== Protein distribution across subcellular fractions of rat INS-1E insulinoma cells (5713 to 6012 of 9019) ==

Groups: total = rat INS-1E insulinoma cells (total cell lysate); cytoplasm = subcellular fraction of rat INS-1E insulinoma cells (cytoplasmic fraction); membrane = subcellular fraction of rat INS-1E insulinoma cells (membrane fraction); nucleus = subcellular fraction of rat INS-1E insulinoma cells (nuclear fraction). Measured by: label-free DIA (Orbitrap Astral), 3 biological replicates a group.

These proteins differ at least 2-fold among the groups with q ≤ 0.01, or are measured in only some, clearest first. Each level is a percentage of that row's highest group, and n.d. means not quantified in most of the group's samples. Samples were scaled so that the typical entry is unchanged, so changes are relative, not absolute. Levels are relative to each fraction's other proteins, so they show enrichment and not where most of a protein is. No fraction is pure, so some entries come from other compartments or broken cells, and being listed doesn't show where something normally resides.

Scamp5: total = 70, cytoplasm = 12, membrane = 100, nucleus = 43; Arhgap8: total = 59, cytoplasm = 100, membrane = 16, nucleus = 29; Mical3: total = 39, cytoplasm = 100, membrane = 25, nucleus = 52; Ibtk: total = 41, cytoplasm = 24, membrane = 60, nucleus = 100; Nomo1: total = 39, cytoplasm = n.d., membrane = 100, nucleus = 32; Nsun4: total = 32, cytoplasm = n.d., membrane = 100, nucleus = 42; Haus3: total = 45, cytoplasm = 100, membrane = 19, nucleus = 46; Frs3: total = 19, cytoplasm = n.d., membrane = 26, nucleus = 100; ENSRNOG00000066827: total = 14, cytoplasm = n.d., membrane = 14, nucleus = 100; Ncam2: total = 26, cytoplasm = n.d., membrane = 23, nucleus = 100; Tjap1: total = 38, cytoplasm = 100, membrane = 24, nucleus = 28; Klf6: total = 16, cytoplasm = n.d., membrane = 100, nucleus = n.d.; Jakmip2: total = 24, cytoplasm = n.d., membrane = 42, nucleus = 100; Cpne8: total = 34, cytoplasm = 100, membrane = 13, nucleus = n.d.; Kifc3: total = 21, cytoplasm = 30, membrane = 23, nucleus = 100; Cibar1: total = 39, cytoplasm = 100, membrane = 17, nucleus = 44; Qrsl1: total = 52, cytoplasm = n.d., membrane = 100, nucleus = 22; Cep192: total = 54, cytoplasm = 100, membrane = 17, nucleus = 94; Nmt1: total = 76, cytoplasm = 96, membrane = 100, nucleus = 23; Phf13: total = 20, cytoplasm = n.d., membrane = 44, nucleus = 100; Bag4: total = 31, cytoplasm = 52, membrane = 14, nucleus = 100; Zfp46: total = n.d., cytoplasm = n.d., membrane = 10, nucleus = 100.
Arl10: total = 28, cytoplasm = 6, membrane = 74, nucleus = 100; Tango6: total = 42, cytoplasm = 100, membrane = 17, nucleus = 24; Psap: total = 44, cytoplasm = 12, membrane = 100, nucleus = 14; Mterf4: total = 38, cytoplasm = n.d., membrane = 100, nucleus = 23; Pigm: total = 39, cytoplasm = n.d., membrane = 100, nucleus = 22; Ip6k1: total = 56, cytoplasm = 38, membrane = 100, nucleus = 23; Ptpmt1: total = 34, cytoplasm = n.d., membrane = 100, nucleus = 37; Tmem259: total = 36, cytoplasm = n.d., membrane = 100, nucleus = 22; P33monox: total = 95, cytoplasm = 100, membrane = 98, nucleus = 17; Trim33: total = 43, cytoplasm = 20, membrane = 67, nucleus = 100; Golga2: total = 37, cytoplasm = n.d., membrane = 100, nucleus = 29; Brwd1: total = 26, cytoplasm = n.d., membrane = 23, nucleus = 100; Kiz: total = 41, cytoplasm = 100, membrane = 15, nucleus = 36; Mpped2: total = 33, cytoplasm = 20, membrane = 21, nucleus = 100; Patj: total = 35, cytoplasm = 25, membrane = 60, nucleus = 100; Grsf1: total = 55, cytoplasm = 19, membrane = 100, nucleus = 85; Rps8: total = 32, cytoplasm = 24, membrane = 41, nucleus = 100; Poli: total = 39, cytoplasm = 100, membrane = 13, nucleus = 21; Sphk2: total = 73, cytoplasm = 100, membrane = 40, nucleus = 25; Cdt1: total = 31, cytoplasm = 20, membrane = 38, nucleus = 100; ZNF418: total = 9, cytoplasm = n.d., membrane = n.d., nucleus = 100; Fbh1: total = 50, cytoplasm = 100, membrane = 27, nucleus = 29.
Ppfia4: total = 31, cytoplasm = 55, membrane = 14, nucleus = 100; Slc27a4: total = 34, cytoplasm = n.d., membrane = 100, nucleus = 40; Zfp341: total = 17, cytoplasm = n.d., membrane = n.d., nucleus = 100; Arl5b: total = 58, cytoplasm = 100, membrane = 44, nucleus = 19; Fer: total = 48, cytoplasm = 100, membrane = 23, nucleus = 21; Zfp1007l2: total = 13, cytoplasm = n.d., membrane = 36, nucleus = 100; Cars2: total = 56, cytoplasm = n.d., membrane = 100, nucleus = 23; Aldh1a7: total = 21, cytoplasm = 100, membrane = n.d., nucleus = n.d.; Depdc5: total = 32, cytoplasm = 41, membrane = 25, nucleus = 100; Uap1: total = 29, cytoplasm = 100, membrane = n.d., nucleus = n.d.; Txnip: total = 46, cytoplasm = 100, membrane = 26, nucleus = 23; Sardh: total = 68, cytoplasm = n.d., membrane = 100, nucleus = 25; Dna2: total = 47, cytoplasm = 100, membrane = 36, nucleus = 19; Camk2g: total = 46, cytoplasm = 25, membrane = 100, nucleus = 30; P3h4: total = 29, cytoplasm = n.d., membrane = 44, nucleus = 100; Tusc3: total = 35, cytoplasm = n.d., membrane = 100, nucleus = 22; Rab11fip1: total = 47, cytoplasm = 20, membrane = 100, nucleus = 79; Zcchc17: total = 25, cytoplasm = n.d., membrane = 41, nucleus = 100; Rpl18: total = 31, cytoplasm = 16, membrane = 43, nucleus = 100; Pmvk: total = 29, cytoplasm = 100, membrane = n.d., nucleus = 14; Nedd9: total = 48, cytoplasm = 100, membrane = n.d., nucleus = 20; Pxdn: total = 27, cytoplasm = n.d., membrane = 40, nucleus = 100.
Mis18bp1: total = 14, cytoplasm = n.d., membrane = 24, nucleus = 100; Fbxl6: total = 30, cytoplasm = 22, membrane = 60, nucleus = 100; Pdzd4: total = 18, cytoplasm = n.d., membrane = 20, nucleus = 100; Mark3: total = 25, cytoplasm = 37, membrane = 23, nucleus = 100; Kctd9: total = 31, cytoplasm = 55, membrane = 21, nucleus = 100; Spopl: total = 8, cytoplasm = n.d., membrane = n.d., nucleus = 100; Dennd5b: total = 52, cytoplasm = 100, membrane = 28, nucleus = 21; Sqstm1: total = 45, cytoplasm = 100, membrane = 24, nucleus = 94; Fam3a: total = 41, cytoplasm = n.d., membrane = 100, nucleus = 26; Abhd12: total = 48, cytoplasm = n.d., membrane = 100, nucleus = 33; Ap2b1: total = 31, cytoplasm = 37, membrane = 23, nucleus = 100; Nme7: total = 59, cytoplasm = 100, membrane = 26, nucleus = 99; Sys1: total = 39, cytoplasm = n.d., membrane = 100, nucleus = 17; Eri3: total = 56, cytoplasm = 100, membrane = 25, nucleus = 39; Ethe1: total = 46, cytoplasm = 26, membrane = 100, nucleus = 19; Ap2a1: total = 26, cytoplasm = 30, membrane = 24, nucleus = 100; Brms1: total = 26, cytoplasm = n.d., membrane = 60, nucleus = 100; Xrcc6: total = 62, cytoplasm = 100, membrane = 57, nucleus = 28; Zfand6: total = 29, cytoplasm = 100, membrane = n.d., nucleus = n.d.; Mphosph6: total = 29, cytoplasm = 25, membrane = 35, nucleus = 100; Mrps2: total = 32, cytoplasm = n.d., membrane = 100, nucleus = 27; Retreg1: total = 51, cytoplasm = n.d., membrane = 100, nucleus = 20.
LOC120094816: total = 17, cytoplasm = n.d., membrane = n.d., nucleus = 100; Mrps7: total = 37, cytoplasm = n.d., membrane = 100, nucleus = 34; Pon2: total = 48, cytoplasm = n.d., membrane = 100, nucleus = 25; Adam22: total = 53, cytoplasm = 15, membrane = 100, nucleus = 85; Eif4e: total = 53, cytoplasm = 100, membrane = 62, nucleus = 24; Arf4: total = 73, cytoplasm = 100, membrane = 19, nucleus = 17; Acot3: total = 64, cytoplasm = 26, membrane = 100, nucleus = 23; Vps26a: total = 69, cytoplasm = 72, membrane = 100, nucleus = 25; Wdtc1: total = 43, cytoplasm = 100, membrane = 21, nucleus = 39; Camk2b: total = 38, cytoplasm = 21, membrane = 100, nucleus = 25; Zkscan4: total = 19, cytoplasm = n.d., membrane = 27, nucleus = 100; Szt2: total = 26, cytoplasm = 26, membrane = 34, nucleus = 100; Plat: total = 25, cytoplasm = n.d., membrane = 41, nucleus = 100; Cep104: total = 23, cytoplasm = 37, membrane = 22, nucleus = 100; Osbpl7: total = 27, cytoplasm = 35, membrane = 25, nucleus = 100; Tmem135: total = 37, cytoplasm = n.d., membrane = 100, nucleus = 20; Klhl8: total = 23, cytoplasm = 28, membrane = 27, nucleus = 100; Parp8: total = 58, cytoplasm = 100, membrane = 21, nucleus = 27; Atpsckmt: total = 55, cytoplasm = n.d., membrane = 100, nucleus = 22; Dock7: total = 29, cytoplasm = 26, membrane = 44, nucleus = 100; Barhl1: total = 32, cytoplasm = 18, membrane = 100, nucleus = 49; Tdrd3: total = 48, cytoplasm = 23, membrane = 70, nucleus = 100.
Setd5: total = 25, cytoplasm = n.d., membrane = 41, nucleus = 100; Syt7: total = 44, cytoplasm = 22, membrane = 100, nucleus = 79; Trnau1ap: total = 54, cytoplasm = 100, membrane = 32, nucleus = 21; Cd2bp2: total = 20, cytoplasm = 30, membrane = 19, nucleus = 100; Ccdc9: total = 28, cytoplasm = 100, membrane = 23, nucleus = 32; Errfi1: total = 22, cytoplasm = 100, membrane = 13, nucleus = n.d.; Azi2: total = 43, cytoplasm = 100, membrane = 11, nucleus = 57; Fubp3: total = 71, cytoplasm = 21, membrane = 100, nucleus = 94; Stx12: total = 74, cytoplasm = 18, membrane = 100, nucleus = 53; Myrf: total = 42, cytoplasm = 17, membrane = 100, nucleus = 43; Met: total = 45, cytoplasm = 21, membrane = 100, nucleus = 68; Hmgn1: total = 13, cytoplasm = 24, membrane = 100, nucleus = 26; Plekhm1: total = 54, cytoplasm = 100, membrane = 24, nucleus = 25; Tead3: total = 23, cytoplasm = n.d., membrane = 38, nucleus = 100; Fbxo25: total = 42, cytoplasm = 95, membrane = 17, nucleus = 100; Selenoh: total = 65, cytoplasm = 79, membrane = 100, nucleus = 22; Mmp11: total = 17, cytoplasm = n.d., membrane = 33, nucleus = 100; Bid: total = 17, cytoplasm = 100, membrane = n.d., nucleus = n.d.; Fmnl2: total = 24, cytoplasm = 100, membrane = 26, nucleus = 41; Snrk: total = 30, cytoplasm = 100, membrane = 21, nucleus = 12; Suco: total = 37, cytoplasm = n.d., membrane = 100, nucleus = 27; Usp20: total = 42, cytoplasm = 23, membrane = 100, nucleus = 96.
Maz: total = 59, cytoplasm = 23, membrane = 100, nucleus = 21; Golt1b: total = 46, cytoplasm = n.d., membrane = 100, nucleus = 28; Pus7l: total = 58, cytoplasm = 100, membrane = 39, nucleus = 16; Nprl2: total = 33, cytoplasm = 41, membrane = 27, nucleus = 100; Lrrc49: total = 25, cytoplasm = 22, membrane = 39, nucleus = 100; Spire1: total = 42, cytoplasm = 100, membrane = 24, nucleus = 76; Lsm4: total = 35, cytoplasm = 100, membrane = 21, nucleus = 67; Dock9: total = 57, cytoplasm = 71, membrane = 100, nucleus = 22; Acta1: total = 18, cytoplasm = 13, membrane = n.d., nucleus = 100; Pigo: total = 41, cytoplasm = n.d., membrane = 100, nucleus = 22; Usp28: total = 89, cytoplasm = 100, membrane = 82, nucleus = 21; Cryba2: total = 21, cytoplasm = 100, membrane = n.d., nucleus = n.d.; Nfatc1: total = 46, cytoplasm = 100, membrane = 23, nucleus = 49; Cdkn2aipnl: total = 18, cytoplasm = 35, membrane = 100, nucleus = 99; Gmnn: total = 24, cytoplasm = 100, membrane = 13, nucleus = n.d.; Daglb: total = 57, cytoplasm = 23, membrane = 100, nucleus = 72; Ntn1: total = 24, cytoplasm = n.d., membrane = 30, nucleus = 100; Sav1: total = 11, cytoplasm = n.d., membrane = n.d., nucleus = 100; Kat14: total = 44, cytoplasm = 12, membrane = 97, nucleus = 100; Slc25a17: total = 37, cytoplasm = n.d., membrane = 100, nucleus = 25; Aar2: total = 41, cytoplasm = 100, membrane = 24, nucleus = 30; Tbc1d32: total = 36, cytoplasm = 100, membrane = 20, nucleus = 19.
Ncs1: total = 65, cytoplasm = 100, membrane = 16, nucleus = 77; Pcf11: total = 40, cytoplasm = 18, membrane = 100, nucleus = 88; Dbt: total = 33, cytoplasm = n.d., membrane = 74, nucleus = 100; Supt5h: total = 33, cytoplasm = 36, membrane = 24, nucleus = 100; Slc66a3: total = 36, cytoplasm = n.d., membrane = 100, nucleus = 20; Epha8: total = 20, cytoplasm = n.d., membrane = 33, nucleus = 100; Traf3ip2: total = 49, cytoplasm = 100, membrane = 20, nucleus = 24; Nectin1: total = 21, cytoplasm = n.d., membrane = 23, nucleus = 100; Ptpdc1: total = 51, cytoplasm = 100, membrane = 12, nucleus = 77; Swap70: total = 26, cytoplasm = 100, membrane = n.d., nucleus = n.d.; G3bp2: total = 44, cytoplasm = 26, membrane = 74, nucleus = 100; Gpr89b: total = 36, cytoplasm = n.d., membrane = 100, nucleus = 24; Txndc11: total = 38, cytoplasm = n.d., membrane = 100, nucleus = 25; Pawr: total = 50, cytoplasm = 100, membrane = 48, nucleus = 17; Haus6: total = 56, cytoplasm = 100, membrane = 23, nucleus = 48; Kif26a: total = 28, cytoplasm = 13, membrane = 39, nucleus = 100; Anapc7: total = 61, cytoplasm = 100, membrane = 98, nucleus = 28; Lrrc46: total = 21, cytoplasm = 100, membrane = n.d., nucleus = n.d.; Zdhhc17: total = 35, cytoplasm = n.d., membrane = 100, nucleus = 51; Polr3c: total = 64, cytoplasm = 100, membrane = 34, nucleus = 26; Rpl22l2: total = 48, cytoplasm = 19, membrane = 55, nucleus = 100; Thg1l: total = 49, cytoplasm = 100, membrane = 20, nucleus = 40.
Mrm1: total = 29, cytoplasm = n.d., membrane = 68, nucleus = 100; Slc2a8: total = 44, cytoplasm = n.d., membrane = 100, nucleus = 21; Parp3: total = 47, cytoplasm = 100, membrane = 32, nucleus = 20; Dr1: total = 53, cytoplasm = 100, membrane = 17, nucleus = 19; Trmt112: total = 26, cytoplasm = 100, membrane = 27, nucleus = 18; Lynx1: total = 19, cytoplasm = n.d., membrane = 21, nucleus = 100; Mlec: total = 37, cytoplasm = n.d., membrane = 100, nucleus = 29; Mrpl58: total = 45, cytoplasm = n.d., membrane = 100, nucleus = 26; Erlin1: total = 37, cytoplasm = n.d., membrane = 100, nucleus = 33; Abhd3: total = 46, cytoplasm = n.d., membrane = 100, nucleus = 17; Ap2m1: total = 22, cytoplasm = 25, membrane = 21, nucleus = 100; Maff: total = 21, cytoplasm = n.d., membrane = 24, nucleus = 100; Pdgfrl: total = 28, cytoplasm = n.d., membrane = 53, nucleus = 100; Tle5: total = 49, cytoplasm = 100, membrane = 22, nucleus = 28; Cdkl5: total = 48, cytoplasm = 100, membrane = 27, nucleus = 62; Spin4: total = 16, cytoplasm = n.d., membrane = 68, nucleus = 100; Adpgk: total = 52, cytoplasm = n.d., membrane = 100, nucleus = 25; Tmed5: total = 32, cytoplasm = n.d., membrane = 100, nucleus = 20; Rtn4rl1: total = 25, cytoplasm = n.d., membrane = 35, nucleus = 100; Tmem62: total = 34, cytoplasm = n.d., membrane = 100, nucleus = 23; Lmtk3: total = 14, cytoplasm = n.d., membrane = 41, nucleus = 100; Mapk8ip3: total = 32, cytoplasm = 54, membrane = 22, nucleus = 100.
Cenpi: total = 16, cytoplasm = n.d., membrane = 21, nucleus = 100; Prps1: total = 100, cytoplasm = 44, membrane = 11, nucleus = 18; Slc38a7: total = 41, cytoplasm = n.d., membrane = 100, nucleus = 24; Zfp869: total = 24, cytoplasm = 24, membrane = 24, nucleus = 100; Clcn7: total = 32, cytoplasm = n.d., membrane = 100, nucleus = 52; Dhrs7b: total = 25, cytoplasm = 7, membrane = 56, nucleus = 100; Zfp729: total = 13, cytoplasm = n.d., membrane = n.d., nucleus = 100; Cyp2s1: total = 41, cytoplasm = n.d., membrane = 100, nucleus = 24; Vps16: total = 44, cytoplasm = 24, membrane = 100, nucleus = 29; Coq8a: total = 35, cytoplasm = n.d., membrane = 100, nucleus = 25; Fahd2a: total = 78, cytoplasm = 26, membrane = 100, nucleus = 23; Fiz1: total = 24, cytoplasm = 30, membrane = 26, nucleus = 100; Sarnp: total = 33, cytoplasm = 20, membrane = 43, nucleus = 100; Bbs10: total = 36, cytoplasm = 100, membrane = n.d., nucleus = 14; Tmem63c: total = 38, cytoplasm = n.d., membrane = 100, nucleus = 25; Dcaf6: total = 56, cytoplasm = 100, membrane = 21, nucleus = 22; Pgap4: total = 37, cytoplasm = n.d., membrane = 100, nucleus = 24; Pikfyve: total = 55, cytoplasm = 100, membrane = 44, nucleus = 24; Usp46: total = 35, cytoplasm = 25, membrane = 67, nucleus = 100; Casp6: total = 29, cytoplasm = 100, membrane = n.d., nucleus = n.d.; Adamts3: total = 20, cytoplasm = n.d., membrane = 38, nucleus = 100; Tctn1: total = 23, cytoplasm = n.d., membrane = 30, nucleus = 100.
Dynll2: total = 38, cytoplasm = 37, membrane = 19, nucleus = 100; Rpl38: total = 30, cytoplasm = 22, membrane = 42, nucleus = 100; Cnot10: total = 56, cytoplasm = 28, membrane = 100, nucleus = 77; Btf3: total = 45, cytoplasm = 100, membrane = 55, nucleus = 23; Mms22l: total = 42, cytoplasm = 54, membrane = 26, nucleus = 100; Tmx2: total = 33, cytoplasm = n.d., membrane = 100, nucleus = 32; Shc3: total = 37, cytoplasm = 100, membrane = 21, nucleus = 25; Dnajc8: total = 47, cytoplasm = 100, membrane = 22, nucleus = 51; Fmnl3: total = 46, cytoplasm = 100, membrane = 26, nucleus = 46; Plekhd1: total = 32, cytoplasm = 100, membrane = 12, nucleus = 14; Plekhm2: total = 67, cytoplasm = 100, membrane = 61, nucleus = 25; Dsc2: total = 53, cytoplasm = 18, membrane = 89, nucleus = 100; Zpr1: total = 52, cytoplasm = 100, membrane = n.d., nucleus = 14; Ugcg: total = 33, cytoplasm = n.d., membrane = 100, nucleus = 19; Adissp: total = 29, cytoplasm = 100, membrane = n.d., nucleus = n.d.; Arhgef5: total = 38, cytoplasm = 100, membrane = 21, nucleus = 15; Cipc: total = 17, cytoplasm = n.d., membrane = 24, nucleus = 100; Gpatch2: total = 26, cytoplasm = 31, membrane = 20, nucleus = 100; Slc2a1: total = 29, cytoplasm = n.d., membrane = 67, nucleus = 100; Ndufa4: total = 41, cytoplasm = n.d., membrane = 100, nucleus = 30; Dtd2: total = 22, cytoplasm = 100, membrane = n.d., nucleus = n.d.; BMT2: total = 25, cytoplasm = 100, membrane = n.d., nucleus = n.d..
Rps11: total = 43, cytoplasm = 24, membrane = 48, nucleus = 100; Neil1: total = 24, cytoplasm = 27, membrane = 36, nucleus = 100; Atp6v1b2: total = 48, cytoplasm = 100, membrane = 23, nucleus = 86; Serinc2: total = 19, cytoplasm = n.d., membrane = 23, nucleus = 100; Golim4: total = 51, cytoplasm = n.d., membrane = 100, nucleus = 27; Mterf2: total = 42, cytoplasm = n.d., membrane = 100, nucleus = 22; Hdhd5: total = 62, cytoplasm = n.d., membrane = 100, nucleus = 24; Bloc1s2: total = 15, cytoplasm = 100, membrane = 18, nucleus = 29; Cetn2: total = 28, cytoplasm = 28, membrane = 100, nucleus = 80; Pdzk1ip1: total = 39, cytoplasm = 10, membrane = 100, nucleus = 17; Slc27a1: total = 36, cytoplasm = n.d., membrane = 100, nucleus = 45; Bltp2: total = 39, cytoplasm = 25, membrane = 100, nucleus = 26; Tnpo1: total = 29, cytoplasm = 36, membrane = 26, nucleus = 100; Lipa: total = 48, cytoplasm = n.d., membrane = 100, nucleus = 25; Auts2: total = 42, cytoplasm = 43, membrane = 21, nucleus = 100; Yipf2: total = 79, cytoplasm = 13, membrane = 100, nucleus = 51; Mrps9: total = 37, cytoplasm = n.d., membrane = 100, nucleus = 35; Setd1b: total = 44, cytoplasm = 25, membrane = 100, nucleus = 52; Supt3h: total = 44, cytoplasm = 12, membrane = 100, nucleus = 24; Hsbp1: total = n.d., cytoplasm = 9, membrane = n.d., nucleus = 100; Slc25a42: total = 32, cytoplasm = n.d., membrane = 100, nucleus = 26; Mepce: total = 38, cytoplasm = 24, membrane = 55, nucleus = 100.
Msh3: total = 54, cytoplasm = 37, membrane = 100, nucleus = 24; Pkdcc: total = 27, cytoplasm = n.d., membrane = 41, nucleus = 100; Gfod1: total = 63, cytoplasm = 54, membrane = 100, nucleus = 20; Dnajc28: total = 34, cytoplasm = n.d., membrane = 100, nucleus = 14; Ubxn6: total = 41, cytoplasm = 72, membrane = 27, nucleus = 100; Zfp617: total = 15, cytoplasm = n.d., membrane = n.d., nucleus = 100; Ptcd3: total = 36, cytoplasm = n.d., membrane = 100, nucleus = 35; Naif1: total = 15, cytoplasm = n.d., membrane = n.d., nucleus = 100; Dcaf8: total = 56, cytoplasm = 100, membrane = 27, nucleus = 25; Zfp94: total = 23, cytoplasm = 23, membrane = 34, nucleus = 100; Ercc4: total = 33, cytoplasm = 28, membrane = 46, nucleus = 100; Acad9: total = 35, cytoplasm = n.d., membrane = 71, nucleus = 100; Wdr81: total = 53, cytoplasm = 100, membrane = 53, nucleus = 28; Mrps27: total = 36, cytoplasm = n.d., membrane = 100, nucleus = 33; Noa1: total = 27, cytoplasm = n.d., membrane = 100, nucleus = 31; Wwp2: total = 28, cytoplasm = 20, membrane = 38, nucleus = 100; Fut4: total = 17, cytoplasm = n.d., membrane = 17, nucleus = 100; Jakmip1: total = 27, cytoplasm = n.d., membrane = 57, nucleus = 100; Rnf186: total = 10, cytoplasm = n.d., membrane = 100, nucleus = n.d.; Hcfc1: total = 48, cytoplasm = 24, membrane = 100, nucleus = 43; Pars2: total = 54, cytoplasm = 8, membrane = 100, nucleus = 31; Btbd10: total = 24, cytoplasm = 21, membrane = 34, nucleus = 100.
Mpc1: total = 46, cytoplasm = n.d., membrane = 100, nucleus = 18; Galnt14: total = 37, cytoplasm = n.d., membrane = 100, nucleus = 81; Dtwd2: total = 24, cytoplasm = 100, membrane = n.d., nucleus = n.d.; Rtn2: total = 39, cytoplasm = n.d., membrane = 100, nucleus = 20; Ksr1: total = 38, cytoplasm = 100, membrane = 12, nucleus = 19; Scml4: total = 16, cytoplasm = n.d., membrane = 29, nucleus = 100; Ppp4r3b: total = 79, cytoplasm = 66, membrane = 100, nucleus = 25; Poglut2: total = 52, cytoplasm = n.d., membrane = 100, nucleus = 34; Zscan2: total = 25, cytoplasm = n.d., membrane = 27, nucleus = 100; Msi1: total = 49, cytoplasm = 27, membrane = 89, nucleus = 100; Tmem43: total = 55, cytoplasm = n.d., membrane = 100, nucleus = 31; Ptprs: total = 44, cytoplasm = 22, membrane = 94, nucleus = 100; Ulk1: total = 44, cytoplasm = 100, membrane = 27, nucleus = 25; Nlrp1b: total = 38, cytoplasm = 100, membrane = 24, nucleus = 21.